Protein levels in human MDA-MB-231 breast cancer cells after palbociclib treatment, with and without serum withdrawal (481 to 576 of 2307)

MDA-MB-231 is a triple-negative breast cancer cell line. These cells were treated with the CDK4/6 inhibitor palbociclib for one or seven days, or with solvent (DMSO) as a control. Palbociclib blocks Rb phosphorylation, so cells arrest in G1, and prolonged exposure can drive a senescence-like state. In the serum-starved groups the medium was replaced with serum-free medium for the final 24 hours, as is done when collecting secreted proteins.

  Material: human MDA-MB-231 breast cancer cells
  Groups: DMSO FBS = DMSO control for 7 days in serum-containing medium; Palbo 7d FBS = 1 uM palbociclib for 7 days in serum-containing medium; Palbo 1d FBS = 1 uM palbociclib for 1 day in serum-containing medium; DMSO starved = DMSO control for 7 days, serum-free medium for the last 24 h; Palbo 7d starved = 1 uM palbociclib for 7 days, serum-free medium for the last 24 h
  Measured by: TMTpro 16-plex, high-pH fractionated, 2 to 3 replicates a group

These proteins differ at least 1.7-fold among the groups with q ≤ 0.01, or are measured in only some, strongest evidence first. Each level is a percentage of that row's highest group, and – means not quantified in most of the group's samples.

| Symbol | Accession | DMSO FBS | Palbo 7d FBS | Palbo 1d FBS | DMSO starved | Palbo 7d starved |
| --- | --- | --- | --- | --- | --- | --- |
| KRT19 | P08727 | 30 | 100 | 31 | 36 | 94 |
| POLD1 | P28340 | 100 | 40 | 66 | 94 | 43 |
| MDP1 | Q86V88 | 90 | 39 | 94 | 100 | 48 |
| RNASET2 | O00584 | 39 | 75 | 53 | 50 | 100 |
| SYNGR2 | O43760 | 41 | 100 | 48 | 42 | 100 |
| POLD2 | P49005 | 100 | 39 | 74 | 93 | 44 |
| PLPP1 | O14494 | 37 | 96 | 38 | 44 | 100 |
| CHORDC1 | Q9UHD1 | 100 | 38 | 99 | 74 | 38 |
| MPZL1 | O95297 | 40 | 100 | 42 | 39 | 74 |
| KRT8 | P05787 | 29 | 100 | 24 | 32 | 95 |
| KRT18 | P05783 | 30 | 100 | 25 | 31 | 98 |
| FOXN3 | O00409 | 24 | 100 | 16 | 29 | 92 |
| RHBDF2 | Q6PJF5 | 40 | 100 | 45 | 41 | 81 |
| EDIL3 | O43854 | 39 | 100 | 38 | 48 | 75 |
| DCUN1D5 | Q9BTE7 | 100 | 38 | 97 | 85 | 39 |
| SMC4 | Q9NTJ3 | 100 | 41 | 70 | 95 | 40 |
| G6PD | P11413 | 34 | 87 | 37 | 43 | 100 |
| NT5C2 | P49902 | 41 | 100 | 42 | 43 | 97 |
| MPHOSPH10 | O00566 | 100 | 34 | 92 | 82 | 37 |
| YEATS4 | O95619 | 98 | 39 | 76 | 100 | 44 |
| SLC35F6 | Q8N357 | 45 | 100 | 41 | 44 | 98 |
| FTH1 | P02794 | 26 | 76 | 35 | 46 | 100 |
| EFHD1 | Q9BUP0 | 47 | 100 | 37 | 48 | 97 |
| SLC25A20 | O43772 | 41 | 91 | 45 | 42 | 100 |
| TSC22D2 | O75157 | 44 | 100 | 49 | 40 | 91 |
| LRR1 | Q96L50 | 100 | 43 | 43 | 82 | 38 |
| MASTL | Q96GX5 | 100 | 44 | 37 | 94 | 41 |
| GLB1 | P16278 | 41 | 85 | 42 | 43 | 100 |
| RBM28 | Q9NW13 | 100 | 41 | 93 | 84 | 42 |
| POLE3 | Q9NRF9 | 100 | 37 | 89 | 86 | 40 |
| PAPOLG | Q9BWT3 | 100 | 41 | 68 | 78 | 38 |
| MND1 | Q9BWT6 | 100 | 38 | 52 | 82 | 33 |
| SUZ12 | Q15022 | 100 | 41 | 63 | 91 | 41 |
| NR2C2AP | Q86WQ0 | 100 | 40 | 73 | 86 | 49 |
| S100A2 | P29034 | 66 | 35 | 94 | 100 | 39 |
| LGALS3BP | Q08380 | 37 | 87 | 44 | 45 | 100 |
| KDM2A | Q9Y2K7 | 100 | 41 | 68 | 83 | 41 |
| PYROXD2 | Q8N2H3 | 41 | 90 | 40 | 44 | 100 |
| EXOSC8 | Q96B26 | 100 | 40 | 86 | 90 | 40 |
| MGST3 | O14880 | 36 | 91 | 34 | 38 | 100 |
| FBXL6 | Q8N531 | 87 | 37 | 100 | 86 | 42 |
| MSH6 | P52701 | 100 | 41 | 64 | 95 | 42 |
| HDAC2 | Q92769 | 100 | 39 | 80 | 90 | 41 |
| BACC1 | Q8IXM2 | 95 | 39 | 88 | 100 | 47 |
| WDR3 | Q9UNX4 | 98 | 40 | 100 | 80 | 40 |
| IGFBP7 | Q16270 | 37 | 88 | 58 | 42 | 100 |
| TRIR | Q9BQ61 | 100 | 37 | 81 | 87 | 44 |
| ERGIC1 | Q969X5 | 42 | 100 | 48 | 42 | 97 |
| POLR1E | Q9GZS1 | 100 | 41 | 89 | 78 | 42 |
| TSPAN9 | O75954 | 38 | 100 | 42 | 50 | 67 |
| SPAG7 | O75391 | 88 | 40 | 77 | 100 | 49 |
| JUN | P05412 | 100 | 38 | 67 | 52 | 33 |
| CRIM1 | Q9NZV1 | 47 | 100 | 46 | 39 | 61 |
| RRAS | P10301 | 40 | 100 | 44 | 48 | 86 |
| BUB1B | O60566 | 100 | 44 | 43 | 74 | 41 |
| DAG1 | Q14118 | 51 | 100 | 37 | 54 | 72 |
| CD59 | P13987 | 43 | 99 | 41 | 47 | 100 |
| SNAPC1 | Q16533 | 100 | 37 | 61 | 61 | 34 |
| PCYT2 | Q99447 | 41 | 96 | 45 | 51 | 100 |
| NCAPH2 | Q6IBW4 | 100 | 39 | 52 | 92 | 39 |
| GAA | P10253 | 40 | 82 | 47 | 47 | 100 |
| HEXIM1 | O94992 | 87 | 35 | 83 | 100 | 44 |
| CTSA | P10619 | 41 | 79 | 46 | 50 | 100 |
| KIF20B | Q96Q89 | 100 | 39 | 38 | 78 | 38 |
| CYB5R1 | Q9UHQ9 | 41 | 97 | 46 | 39 | 100 |
| STAG2 | Q8N3U4 | 100 | 43 | 73 | 97 | 42 |
| SP1 | P08047 | 100 | 41 | 79 | 97 | 43 |
| ZNHIT3 | Q15649 | 100 | 41 | 78 | 82 | 42 |
| NOL11 | Q9H8H0 | 100 | 43 | 97 | 76 | 41 |
| SAAL1 | Q96ER3 | 100 | 42 | 85 | 85 | 42 |
| NUFIP1 | Q9UHK0 | 100 | 33 | 69 | 73 | 35 |
| SMPD1 | P17405 | 38 | 82 | 45 | 47 | 100 |
| SP3 | Q02447 | 97 | 39 | 76 | 100 | 41 |
| TCHP | Q9BT92 | 100 | 44 | 63 | 88 | 41 |
| FAM32A | Q9Y421 | 100 | 37 | 82 | 94 | 43 |
| POLA2 | Q14181 | 97 | 43 | 65 | 100 | 42 |
| MYADM | Q96S97 | 37 | 100 | 42 | 46 | 91 |
| SQOR | Q9Y6N5 | 40 | 100 | 43 | 47 | 100 |
| CASP8AP2 | Q9UKL3 | 100 | 45 | 53 | 99 | 40 |
| NSMCE3 | Q96MG7 | 100 | 41 | 87 | 99 | 42 |
| P4HA1 | P13674 | 43 | 100 | 44 | 39 | 81 |
| BUD13 | Q9BRD0 | 100 | 40 | 70 | 91 | 39 |
| RIOK1 | Q9BRS2 | 100 | 44 | 96 | 74 | 41 |
| TST | Q16762 | 42 | 93 | 47 | 49 | 100 |
| DECR2 | Q9NUI1 | 42 | 98 | 43 | 44 | 100 |
| KNL1 | Q8NG31 | 100 | 44 | 42 | 91 | 41 |
| LSS | P48449 | 42 | 100 | 45 | 55 | 92 |
| DNAJC15 | Q9Y5T4 | 100 | 47 | 84 | 67 | 37 |
| NFYC | Q13952 | 100 | 40 | 79 | 90 | 42 |
| SPANXA1 | Q9NS26 | 37 | 100 | 34 | 45 | 98 |
| RCOR1 | Q9UKL0 | 100 | 45 | 72 | 89 | 42 |
| DAB2 | P98082 | 43 | 99 | 48 | 46 | 100 |
| TSPO | P30536 | 36 | 95 | 36 | 38 | 100 |
| CWC27 | Q6UX04 | 98 | 40 | 93 | 100 | 45 |
| PIAS2 | O75928 | 100 | 37 | 80 | 96 | 39 |
| TNIP1 | Q15025 | 42 | 100 | 41 | 41 | 55 |